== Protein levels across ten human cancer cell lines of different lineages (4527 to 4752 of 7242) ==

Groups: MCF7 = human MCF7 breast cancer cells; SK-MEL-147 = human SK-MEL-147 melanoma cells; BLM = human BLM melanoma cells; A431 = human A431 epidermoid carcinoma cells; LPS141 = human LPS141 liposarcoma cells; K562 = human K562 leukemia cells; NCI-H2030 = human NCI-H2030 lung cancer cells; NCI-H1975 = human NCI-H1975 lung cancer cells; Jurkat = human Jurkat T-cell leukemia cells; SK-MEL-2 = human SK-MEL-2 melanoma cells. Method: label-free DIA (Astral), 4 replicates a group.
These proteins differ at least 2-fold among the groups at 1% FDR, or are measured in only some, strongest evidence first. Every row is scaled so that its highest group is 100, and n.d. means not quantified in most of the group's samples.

Symbol	Accession	Protein	MCF7	SK-MEL-147	BLM	A431	LPS141	K562	NCI-H2030	NCI-H1975	Jurkat	SK-MEL-2
RFK	Q969G6	Riboflavin kinase	26	69	60	37	40	44	49	61	100	62
PEX12	O00623	Peroxisome assembly protein 12	n.d.	48	20	50	43	72	93	40	88	100
SEC22A	Q96IW7	Vesicle-trafficking protein SEC22a	100	56	58	77	64	26	32	64	42	45
GPN1	Q9HCN4	GPN-loop GTPase 1	39	80	53	100	71	91	54	42	77	69
RBM12B	Q8IXT5	RNA-binding protein 12B	59	58	53	67	69	91	70	47	62	100
ZKSCAN8	Q15776	Zinc finger protein with KRAB and SCAN domains 8	26	72	73	31	44	100	n.d.	39	40	29
UBXN1	Q04323	UBX domain-containing protein 1	52	100	73	64	72	93	50	84	70	68
CRIM1	Q9NZV1	Cysteine-rich motor neuron 1 protein	n.d.	36	100	n.d.	39	n.d.	44	26	n.d.	18
PKD2	Q13563	Polycystin-2	22	44	85	51	90	n.d.	68	60	n.d.	100
NFKBIB	Q15653	NF-kappa-B inhibitor beta	45	92	100	34	75	46	66	58	79	43
THOC5	Q13769	THO complex subunit 5	51	44	55	51	66	100	53	54	93	49
ESPN	B1AK53	Espin	100	n.d.	n.d.	n.d.	n.d.	n.d.	n.d.	n.d.	10	n.d.
ABCC3	O15438	ATP-binding cassette sub-family C member 3	100	n.d.	n.d.	46	n.d.	n.d.	83	19	n.d.	n.d.
CDC37L1	Q7L3B6	Hsp90 co-chaperone Cdc37-like 1	91	61	68	100	57	52	67	36	76	95
UBASH3B	Q8TF42	Ubiquitin-associated and SH3 domain-containing protein B	n.d.	40	94	39	77	n.d.	100	75	69	78
EIF1/EIF1B	P41567	Eukaryotic translation initiation factor 1	65	67	73	58	62	51	100	52	32	51
ZBTB8OS	Q8IWT0	Protein archease	53	62	63	87	96	32	64	54	52	100
TNFRSF10A	O00220	Tumor necrosis factor receptor superfamily member 10A	16	47	65	32	n.d.	68	100	27	n.d.	n.d.
GALNT5	Q7Z7M9	Polypeptide N-acetylgalactosaminyltransferase 5	n.d.	n.d.	n.d.	100	13	79	n.d.	20	n.d.	n.d.
PRPSAP2	O60256	Phosphoribosyl pyrophosphate synthase-associated protein 2	55	42	32	44	51	63	92	82	100	35
P4HTM	Q9NXG6	Transmembrane prolyl 4-hydroxylase	93	41	38	35	36	n.d.	100	31	n.d.	n.d.
CALHM5	Q8N5C1	Calcium homeostasis modulator protein 5	n.d.	13	n.d.	n.d.	n.d.	n.d.	100	n.d.	n.d.	n.d.
FSAF1	Q8NDD1	40S small subunit processome assembly factor 1	36	45	37	56	50	100	43	35	75	37
ZBTB7A	O95365	Zinc finger and BTB domain-containing protein 7A	100	62	56	73	70	32	41	68	55	63
TMEM87B	Q96K49	Transmembrane protein 87B	100	26	82	93	68	40	65	41	23	74
PLCB4	Q15147	1-phosphatidylinositol 4,5-bisphosphate phosphodiesterase beta-4	96	25	n.d.	n.d.	74	n.d.	22	n.d.	n.d.	100
TMEM165	Q9HC07	Putative divalent cation/proton antiporter TMEM165	62	44	40	100	51	57	26	56	27	70
KIF21B	O75037	Kinesin-like protein KIF21B	n.d.	n.d.	n.d.	n.d.	18	12	n.d.	n.d.	100	n.d.
C15orf39	Q6ZRI6	Uncharacterized protein C15orf39	52	47	36	72	100	70	36	39	74	72
PRKD2	Q9BZL6	Serine/threonine-protein kinase D2	100	41	56	93	58	92	85	34	85	50
PTPRC	P08575	Receptor-type tyrosine-protein phosphatase C	n.d.	n.d.	n.d.	n.d.	n.d.	29	n.d.	n.d.	100	n.d.
NOMO2	Q5JPE7	BOS complex subunit NOMO2	100	52	50	58	92	37	66	53	83	47
SMARCB1	Q12824	SWI/SNF-related matrix-associated actin-dependent regulator of chromatin subfamily B member 1	69	61	76	49	68	94	55	52	100	71
VGF	O15240	Neurosecretory protein VGF	100	n.d.	15	n.d.	n.d.	n.d.	29	n.d.	n.d.	18
ABCF2	Q9UG63	ATP-binding cassette sub-family F member 2	37	53	70	60	36	100	83	69	66	48
NCOA2	Q15596	Nuclear receptor coactivator 2	60	76	61	100	97	34	72	50	71	70
NCAPH2	Q6IBW4	Condensin-2 complex subunit H2	38	81	93	66	78	75	83	77	100	77
IST1	P53990	IST1 homolog	93	97	74	67	66	47	100	70	64	74
RIT1	Q92963	GTP-binding protein Rit1	n.d.	n.d.	22	n.d.	31	22	84	69	100	n.d.
RECQL4	O94761	ATP-dependent DNA helicase Q4	88	50	73	78	78	100	56	33	75	38
NUP85	Q9BW27	Nuclear pore complex protein Nup85	49	61	93	100	79	75	63	65	76	73
SNX1	Q13596	Sorting nexin-1	92	87	72	83	93	78	100	48	79	89
ARPC4	P59998	Actin-related protein 2/3 complex subunit 4	90	100	75	66	78	27	82	72	61	75
ARHGAP10	A1A4S6	Rho GTPase-activating protein 10	100	71	64	73	82	n.d.	29	57	32	53
BABAM1	Q9NWV8	BRISC and BRCA1-A complex member 1	48	53	41	69	66	21	100	43	31	79
HNRNPD	Q14103	Heterogeneous nuclear ribonucleoprotein D0	44	73	75	57	67	100	41	65	90	50
PTGES3	Q15185	Prostaglandin E synthase 3	70	64	46	100	51	71	64	66	57	63
FAM8A1	Q9UBU6	Protein FAM8A1	100	39	29	47	27	88	71	64	42	76
RAB3IP	Q96QF0	Rab-3A-interacting protein	100	28	46	92	79	24	n.d.	n.d.	67	44
XPO6	Q96QU8	Exportin-6	45	70	90	74	68	64	54	100	67	69
SLK	Q9H2G2	STE20-like serine/threonine-protein kinase	44	49	54	77	44	71	65	100	44	53
ATG2A	Q2TAZ0	Autophagy-related protein 2 homolog A	82	76	46	100	79	60	85	87	46	61
DTYMK	P23919	Thymidylate kinase	67	82	100	43	69	41	53	45	53	60
MYL6B	P14649	Myosin light chain 6B	35	100	51	44	52	32	69	52	76	60
RPP38	P78345	Ribonuclease P protein subunit p38	100	57	92	67	44	75	78	69	68	78
UBE2D3/UBE2D2	P61077	Ubiquitin-conjugating enzyme E2 D3	39	73	100	46	86	42	38	48	35	74
PIAS1	O75925	E3 SUMO-protein ligase PIAS1	35	70	51	56	100	41	22	28	79	46
SLC35A1	P78382	CMP-sialic acid transporter	100	27	n.d.	n.d.	n.d.	n.d.	49	24	n.d.	28
TRIR	Q9BQ61	Telomerase RNA component interacting RNase	62	59	36	58	69	45	56	100	65	47
UBR3	Q6ZT12	E3 ubiquitin-protein ligase UBR3	72	77	48	49	46	100	73	43	66	40
NOL10	Q9BSC4	Nucleolar protein 10	45	82	71	54	77	100	81	51	93	77
PHACTR2	O75167	Phosphatase and actin regulator 2	100	30	31	60	56	26	47	n.d.	26	n.d.
ZCCHC8	Q6NZY4	Zinc finger CCHC domain-containing protein 8	54	68	74	75	60	100	63	42	75	49
BMP7	P18075	Bone morphogenetic protein 7	100	n.d.	n.d.	n.d.	n.d.	n.d.	12	n.d.	n.d.	n.d.
HAUS5	O94927	HAUS augmin-like complex subunit 5	40	57	46	55	53	81	48	40	100	61
GPNMB	Q14956	Transmembrane glycoprotein NMB	n.d.	n.d.	10	n.d.	14	n.d.	n.d.	n.d.	n.d.	100
KSR1	Q8IVT5	Kinase suppressor of Ras 1	n.d.	n.d.	n.d.	n.d.	27	100	n.d.	30	21	n.d.
COMMD3	Q9UBI1	COMM domain-containing protein 3	95	98	80	93	100	53	74	42	72	52
ADIPOR2	Q86V24	Adiponectin receptor protein 2	100	n.d.	86	n.d.	n.d.	32	n.d.	n.d.	n.d.	19
CHPF	Q8IZ52	Chondroitin sulfate synthase 2	55	99	24	43	73	31	55	79	32	100
PEX26	Q7Z412	Peroxisome assembly protein 26	43	29	30	100	44	84	57	44	79	69
BBS4	Q96RK4	BBSome complex member BBS4	n.d.	22	n.d.	47	48	29	100	n.d.	69	71
DPF2	Q92785	Zinc finger protein ubi-d4	66	47	53	58	77	100	45	54	95	63
IBTK	Q9P2D0	Inhibitor of Bruton tyrosine kinase	66	32	100	88	75	69	66	39	59	62
MBNL2	Q5VZF2	Muscleblind-like protein 2	13	86	28	59	55	55	n.d.	100	30	46
RIMOC1	A6NDU8	RAB7A-interacting MON1-CCZ1 complex subunit 1	49	64	46	67	54	76	75	100	53	26
MAGOHB/MAGOH	Q96A72	Protein mago nashi homolog 2	51	99	80	75	86	54	59	49	100	57
CCPG1	Q9ULG6	Cell cycle progression protein 1	n.d.	29	19	36	100	37	91	n.d.	n.d.	56
TLE4/TLE1	Q04727	Transducin-like enhancer protein 4	43	65	100	19	61	n.d.	31	95	66	63
SET/SETSIP	Q01105	Protein SET	100	71	72	52	52	88	47	81	69	60
DDX3Y	O15523	ATP-dependent RNA helicase DDX3Y	n.d.	n.d.	100	n.d.	22	n.d.	n.d.	n.d.	n.d.	43
NOLC1	Q14978	Nucleolar and coiled-body phosphoprotein 1	43	66	49	61	38	76	71	65	100	78
ABHD5	Q8WTS1	1-acylglycerol-3-phosphate O-acyltransferase ABHD5	n.d.	n.d.	17	44	25	75	29	100	34	24
TMEM259	Q4ZIN3	Membralin	31	93	66	89	80	73	45	100	49	74
ARID5B	Q14865	AT-rich interactive domain-containing protein 5B	n.d.	48	44	n.d.	33	n.d.	30	39	100	23
TFIP11	Q9UBB9	Tuftelin-interacting protein 11	54	73	46	51	88	84	80	75	100	77
DDX28	Q9NUL7	Probable ATP-dependent RNA helicase DDX28	48	100	99	66	48	99	98	95	72	88
DENND10/DENND10P1	Q8TCE6	DENN domain-containing protein 10	93	45	69	73	53	37	100	93	59	75
SMIM13	P0DJ93	Small integral membrane protein 13	n.d.	67	32	38	47	36	100	31	19	50
UBE3C	Q15386	Ubiquitin-protein ligase E3C	70	48	54	65	48	45	60	100	59	96
XYLT2	Q9H1B5	Xylosyltransferase 2	100	42	44	91	58	n.d.	36	25	n.d.	33
EPC2	Q52LR7	Enhancer of polycomb homolog 2	69	100	91	44	61	68	38	53	30	81
TACC1	O75410	Transforming acidic coiled-coil-containing protein 1	100	75	75	37	64	53	51	59	59	61
AP1M1	Q9BXS5	AP-1 complex subunit mu-1	54	74	69	42	62	43	100	87	65	61
RP9	Q8TA86	Retinitis pigmentosa 9 protein	57	68	74	30	84	63	58	37	100	74
IRAK1	P51617	Interleukin-1 receptor-associated kinase 1	86	88	68	74	69	80	42	100	56	40
CNOT3	O75175	CCR4-NOT transcription complex subunit 3	78	81	78	79	86	88	48	64	100	51
URB1	O60287	Nucleolar pre-ribosomal-associated protein 1	49	81	74	51	57	47	50	62	100	80
COA5	Q86WW8	Cytochrome c oxidase assembly factor 5	96	26	58	n.d.	33	46	79	100	37	70
PPIL1	Q9Y3C6	Peptidyl-prolyl cis-trans isomerase-like 1	48	76	43	41	55	100	78	62	57	59
POM121/POM121C	Q96HA1	Nuclear envelope pore membrane protein POM 121	45	56	50	20	30	100	46	73	47	51
TRMT10A	Q8TBZ6	tRNA methyltransferase 10 homolog A	67	38	48	38	100	58	32	41	55	38
H1-6/H1-2/H1-3/…	P22492	Histone H1t	48	58	46	40	46	100	59	33	75	38
EXOC6	Q8TAG9	Exocyst complex component 6	78	91	58	53	36	100	84	64	48	67
AARSD1	Q9BTE6	Alanyl-tRNA editing protein Aarsd1	28	58	54	41	82	100	59	59	69	47
BOP1	Q14137	Ribosome biogenesis protein BOP1	43	81	100	61	75	73	85	57	95	48
NAA11	Q9BSU3	N-alpha-acetyltransferase 11	n.d.	n.d.	23	n.d.	n.d.	100	n.d.	n.d.	n.d.	88
RAD1	O60671	Cell cycle checkpoint protein RAD1	44	70	54	75	100	84	71	90	85	67
PEX16	Q9Y5Y5	Peroxisomal membrane protein PEX16	45	56	36	61	35	31	49	65	100	79
DDR1	Q08345	Epithelial discoidin domain-containing receptor 1	65	n.d.	n.d.	100	n.d.	14	17	n.d.	n.d.	n.d.
NDUFS3	O75489	NADH dehydrogenase [ubiquinone] iron-sulfur protein 3, mitochondrial	67	65	82	66	49	100	73	82	63	85
TTPAL	Q9BTX7	Alpha-tocopherol transfer protein-like	59	53	100	49	68	27	100	72	63	64
VPS51	Q9UID3	Vacuolar protein sorting-associated protein 51 homolog	71	71	47	70	59	63	62	100	68	45
CDH3	P22223	Cadherin-3	12	n.d.	n.d.	100	n.d.	n.d.	n.d.	62	n.d.	n.d.
ZBTB38	Q8NAP3	Zinc finger and BTB domain-containing protein 38	n.d.	75	100	n.d.	37	23	n.d.	35	n.d.	59
TMEM102	Q8N9M5	Transmembrane protein 102	100	20	27	42	21	20	n.d.	18	55	27
AAAS	Q9NRG9	Aladin	46	85	63	74	100	80	60	56	75	69
RALGAPA1	Q6GYQ0	Ral GTPase-activating protein subunit alpha-1	100	43	36	30	40	38	99	58	83	63
TAB3	Q8N5C8	TGF-beta-activated kinase 1 and MAP3K7-binding protein 3	52	48	35	62	22	73	16	100	52	60
CPM	P14384	Carboxypeptidase M	n.d.	n.d.	n.d.	n.d.	100	n.d.	n.d.	47	n.d.	31
RNF220	Q5VTB9	E3 ubiquitin-protein ligase RNF220	41	100	58	52	64	39	43	39	53	55
GINS1	Q14691	DNA replication complex GINS protein PSF1	42	56	70	75	49	58	56	58	100	46
STT3A	P46977	Dolichyl-diphosphooligosaccharide--protein glycosyltransferase subunit STT3A	98	71	82	71	83	44	51	100	52	67
GPRC5C	Q9NQ84	G-protein coupled receptor family C group 5 member C	100	n.d.	n.d.	59	50	n.d.	n.d.	18	n.d.	n.d.
DROSHA	Q9NRR4	Ribonuclease 3	55	76	54	55	41	90	50	80	100	51
PDE8A	O60658	High affinity cAMP-specific and IBMX-insensitive 3',5'-cyclic phosphodiesterase 8A	100	n.d.	20	47	52	n.d.	65	30	n.d.	50
MAPK8	P45983	Mitogen-activated protein kinase 8	46	84	82	69	100	66	50	99	69	33
ATF1	P18846	Cyclic AMP-dependent transcription factor ATF-1	37	42	29	47	100	52	20	29	37	30
NCKAP1L	P55160	Nck-associated protein 1-like	n.d.	n.d.	n.d.	n.d.	n.d.	13	n.d.	n.d.	100	n.d.
GAS2L3	Q86XJ1	GAS2-like protein 3	29	49	100	28	61	n.d.	29	39	n.d.	67
PPP1CA	P62136	Serine/threonine-protein phosphatase PP1-alpha catalytic subunit	100	59	53	68	64	62	53	99	54	34
ARHGEF17	Q96PE2	Rho guanine nucleotide exchange factor 17	53	97	91	38	60	n.d.	57	100	n.d.	36
RETREG2	Q8NC44	Reticulophagy regulator 2	100	40	44	34	30	28	48	73	39	86
BAP1	Q92560	Ubiquitin carboxyl-terminal hydrolase BAP1	38	68	70	54	100	60	45	49	48	62
GATD1	Q8NB37	Glutamine amidotransferase-like class 1 domain-containing protein 1	39	100	54	39	14	13	12	9	38	55
LIN7C	Q9NUP9	Protein lin-7 homolog C	43	30	42	53	41	29	36	100	31	49
XXYLT1	Q8NBI6	Xyloside xylosyltransferase 1	70	26	53	84	66	45	26	100	36	42
SGO1	Q5FBB7	Shugoshin 1	35	53	70	25	71	100	39	42	76	57
MTSS2	Q765P7	Protein MTSS 2	100	60	56	36	47	90	38	58	72	33
NUDT1	P36639	Oxidized purine nucleoside triphosphate hydrolase	69	38	56	50	39	40	86	45	100	54
IFIH1	Q9BYX4	Interferon-induced helicase C domain-containing protein 1	44	n.d.	33	100	32	n.d.	n.d.	20	37	96
USP4	Q13107	Ubiquitin carboxyl-terminal hydrolase 4	59	55	40	29	60	24	75	88	59	100
TXNDC5	Q8NBS9	Thioredoxin domain-containing protein 5	63	64	45	62	59	37	100	93	43	58
RANBP10	Q6VN20	Ran-binding protein 10	44	69	53	65	42	49	95	52	55	100
UBE4A	Q14139	Ubiquitin conjugation factor E4 A	100	60	77	59	51	79	61	96	71	48
H1-2/H1-3/H1-4	P16403	Histone H1.2	65	74	60	49	62	100	66	40	87	46
ERLIN1	O75477	Erlin-1	36	75	83	84	68	39	62	100	37	87
ITPR1	Q14643	Inositol 1,4,5-trisphosphate-gated calcium channel ITPR1	n.d.	33	25	n.d.	37	70	59	44	86	100
CHD2	O14647	Chromodomain-helicase-DNA-binding protein 2	88	80	46	69	94	100	79	44	72	66
CBL	P22681	E3 ubiquitin-protein ligase CBL	42	53	100	49	63	72	72	91	96	55
GTF2F1	P35269	General transcription factor IIF subunit 1	46	100	69	66	55	69	66	49	74	59
RAMAC/RAMACL	Q9BTL3	RNA guanine-N7 methyltransferase activating subunit	23	54	63	41	36	60	39	29	39	100
ITM2C	Q9NQX7	Integral membrane protein 2C	n.d.	53	66	43	100	n.d.	66	n.d.	28	93
GCC2	Q8IWJ2	GRIP and coiled-coil domain-containing protein 2	87	68	77	49	66	100	69	42	65	69
BCCIP	Q9P287	BRCA2 and CDKN1A-interacting protein	41	73	67	100	55	52	83	95	66	50
POLR3F	Q9H1D9	DNA-directed RNA polymerase III subunit RPC6	54	100	60	36	52	69	47	67	56	66
SAMD4A	Q9UPU9	Protein Smaug homolog 1	n.d.	65	98	30	67	n.d.	100	67	n.d.	36
TFAP2D	Q7Z6R9	Transcription factor AP-2-delta	100	21	56	60	15	n.d.	86	38	n.d.	53
SENP1	Q9P0U3	Sentrin-specific protease 1	33	39	30	54	39	100	38	36	53	40
SKP1	P63208	S-phase kinase-associated protein 1	84	87	69	80	78	47	94	100	57	54
SEC61A1/SEC61A2	P61619	Protein transport protein Sec61 subunit alpha isoform 1	60	76	71	100	88	47	46	60	61	83
PRKAG1	P54619	5'-AMP-activated protein kinase subunit gamma-1	100	74	59	44	54	64	64	51	83	69
TMCC1	O94876	Transmembrane and coiled-coil domains protein 1	100	n.d.	n.d.	19	22	n.d.	20	23	n.d.	18
PCNT	O95613	Pericentrin	72	62	58	50	75	100	87	76	98	46
ERGIC3	Q9Y282	Endoplasmic reticulum-Golgi intermediate compartment protein 3	100	73	93	67	82	50	72	74	41	97
PBRM1	Q86U86	Protein polybromo-1	66	63	55	30	45	13	n.d.	35	100	44
KLHDC2	Q9Y2U9	Kelch domain-containing protein 2	100	74	66	39	48	23	87	90	54	66
YTHDF3	Q7Z739	YTH domain-containing family protein 3	38	74	51	51	100	42	46	48	37	60
DDX11/DDX11L8	Q96FC9	ATP-dependent DNA helicase DDX11	39	100	68	100	73	23	36	20	77	53
TOLLIP	Q9H0E2	Toll-interacting protein	71	36	86	53	41	68	29	100	83	89
CDCA5	Q96FF9	Sororin	40	76	66	47	62	100	52	41	50	39
PPP6R2	O75170	Serine/threonine-protein phosphatase 6 regulatory subunit 2	65	55	48	59	75	73	77	100	71	34
SELENOS	Q9BQE4	Selenoprotein S	41	54	34	41	100	46	28	31	58	39
IFT80/TRIM59	Q9P2H3	Intraflagellar transport protein 80 homolog	63	n.d.	n.d.	20	100	95	n.d.	83	n.d.	n.d.
FAM76A	Q8TAV0	Protein FAM76A	43	25	64	56	56	56	34	37	100	49
MYO9B	Q13459	Unconventional myosin-IXb	44	80	44	70	73	65	65	83	57	100
CYLD	Q9NQC7	Ubiquitin carboxyl-terminal hydrolase CYLD	n.d.	82	100	56	51	28	41	84	65	44
UHRF2	Q96PU4	E3 ubiquitin-protein ligase UHRF2	69	61	100	38	60	35	46	55	58	83
IL17RA	Q96F46	Interleukin-17 receptor A	55	34	54	100	69	30	39	31	34	n.d.
COA3	Q9Y2R0	Cytochrome c oxidase assembly factor 3 homolog, mitochondrial	80	62	82	69	69	61	71	88	33	100
FOXRED2	Q8IWF2	FAD-dependent oxidoreductase domain-containing protein 2	57	20	48	28	25	n.d.	55	100	n.d.	33
NMT1	P30419	Glycylpeptide N-tetradecanoyltransferase 1	46	52	44	100	87	99	55	55	60	48
LRIF1	Q5T3J3	Ligand-dependent nuclear receptor-interacting factor 1	52	21	38	22	46	100	11	52	60	53
SAMD4B	Q5PRF9	Protein Smaug homolog 2	76	82	100	72	97	53	54	28	36	42
NDUFAF1	Q9Y375	Complex I intermediate-associated protein 30, mitochondrial	74	49	75	73	100	56	47	98	84	31
NDUFS6	O75380	NADH dehydrogenase [ubiquinone] iron-sulfur protein 6, mitochondrial	94	57	78	78	39	100	98	73	48	71
CTDSP1	Q9GZU7	Carboxy-terminal domain RNA polymerase II polypeptide A small phosphatase 1	58	36	49	33	40	70	100	41	27	39
SNAPIN	O95295	SNARE-associated protein Snapin	100	69	47	63	50	64	69	47	90	45
MTOR	P42345	Serine/threonine-protein kinase mTOR	64	50	100	75	87	93	84	69	82	63
PHF8	Q9UPP1	Histone lysine demethylase PHF8	44	86	52	100	82	61	41	87	100	67
KDM6A	O15550	Lysine-specific demethylase 6A	59	48	34	50	26	100	30	66	48	41
THOC3	Q96J01	THO complex subunit 3	71	52	85	100	72	76	44	45	93	56
AP3S2	P59780	AP-3 complex subunit sigma-2	77	19	n.d.	n.d.	21	n.d.	100	n.d.	n.d.	26
MT-ND4	P03905	NADH-ubiquinone oxidoreductase chain 4	79	62	81	73	21	82	69	76	95	100
PISD	Q9UG56	Phosphatidylserine decarboxylase proenzyme, mitochondrial	89	41	65	100	66	58	71	91	95	33
CHD7	Q9P2D1	Chromodomain-helicase-DNA-binding protein 7	57	69	48	47	83	91	40	43	100	88
LRRC14	Q15048	Leucine-rich repeat-containing protein 14	31	82	44	27	99	76	79	56	100	23
NDUFV2	P19404	NADH dehydrogenase [ubiquinone] flavoprotein 2, mitochondrial	100	58	88	78	39	87	81	77	45	71
LMAN2	Q12907	Vesicular integral-membrane protein VIP36	100	61	50	66	69	55	51	39	54	79
HLCS	P50747	Biotin--protein ligase	53	78	50	63	82	74	100	70	42	92
ZCCHC7	Q8N3Z6	Zinc finger CCHC domain-containing protein 7	43	65	100	56	n.d.	92	30	62	88	70
CASKIN2	Q8WXE0	Caskin-2	100	30	10	23	28	9	8	9	20	8
STK35	Q8TDR2	Serine/threonine-protein kinase 35	67	83	63	83	43	26	43	58	100	47
RANBP3	Q9H6Z4	Ran-binding protein 3	36	84	62	69	100	70	68	83	74	66
MRPS23	Q9Y3D9	Small ribosomal subunit protein mS23	100	76	100	67	47	77	54	65	63	86
FBXL8	Q96CD0	F-box/LRR-repeat protein 8	67	54	n.d.	23	25	35	100	37	35	62
RMDN2	Q96LZ7	Regulator of microtubule dynamics protein 2	37	87	45	39	100	26	80	31	27	76
CDC27	P30260	Cell division cycle protein 27 homolog	50	54	61	100	86	87	69	53	72	78
ELP5	Q8TE02	Elongator complex protein 5	32	49	85	67	65	100	69	62	83	27
PPM1E	Q8WY54	Protein phosphatase 1E	18	n.d.	n.d.	n.d.	45	100	36	n.d.	19	n.d.
SLC35C1	Q96A29	GDP-fucose transporter 1	100	27	26	17	28	n.d.	n.d.	35	n.d.	32
METTL2B	Q6P1Q9	tRNA N(3)-cytidine methyltransferase METTL2B	92	50	72	81	39	100	27	39	54	61
DVL2	O14641	Segment polarity protein dishevelled homolog DVL-2	44	39	40	29	56	33	60	100	69	39
EFNA1	P20827	Ephrin-A1	23	100	78	63	92	n.d.	n.d.	67	69	68
LPXN	O60711	Leupaxin	n.d.	n.d.	n.d.	n.d.	29	n.d.	n.d.	n.d.	77	100
DNAJB2	P25686	DnaJ homolog subfamily B member 2	100	71	74	37	62	n.d.	76	71	80	51
AKAP11	Q9UKA4	A-kinase anchor protein 11	74	100	77	49	45	35	54	56	63	44
DGAT1	O75907	Diacylglycerol O-acyltransferase 1	86	37	33	82	50	100	35	33	46	54
RUSC1	Q9BVN2	AP-4 complex accessory subunit RUSC1	66	47	64	66	25	39	100	30	n.d.	27
ACTL6A	O96019	Actin-like protein 6A	52	70	77	100	66	93	43	87	79	76
PACC1	Q9H813	Proton-activated chloride channel	n.d.	31	29	48	53	29	59	50	79	100
RAB3GAP2	Q9H2M9	Rab3 GTPase-activating protein non-catalytic subunit	68	62	63	86	75	100	75	89	45	65
CDK11A/CDK11B	Q9UQ88	Cyclin-dependent kinase 11A	81	81	90	100	83	88	48	50	78	79
PXMP4	Q9Y6I8	Peroxisomal membrane protein 4	67	46	n.d.	n.d.	26	38	n.d.	100	14	29
YTHDF2	Q9Y5A9	YTH domain-containing family protein 2	46	74	100	71	70	92	66	49	76	88
FDX1	P10109	Adrenodoxin, mitochondrial	97	49	92	50	66	56	100	87	54	72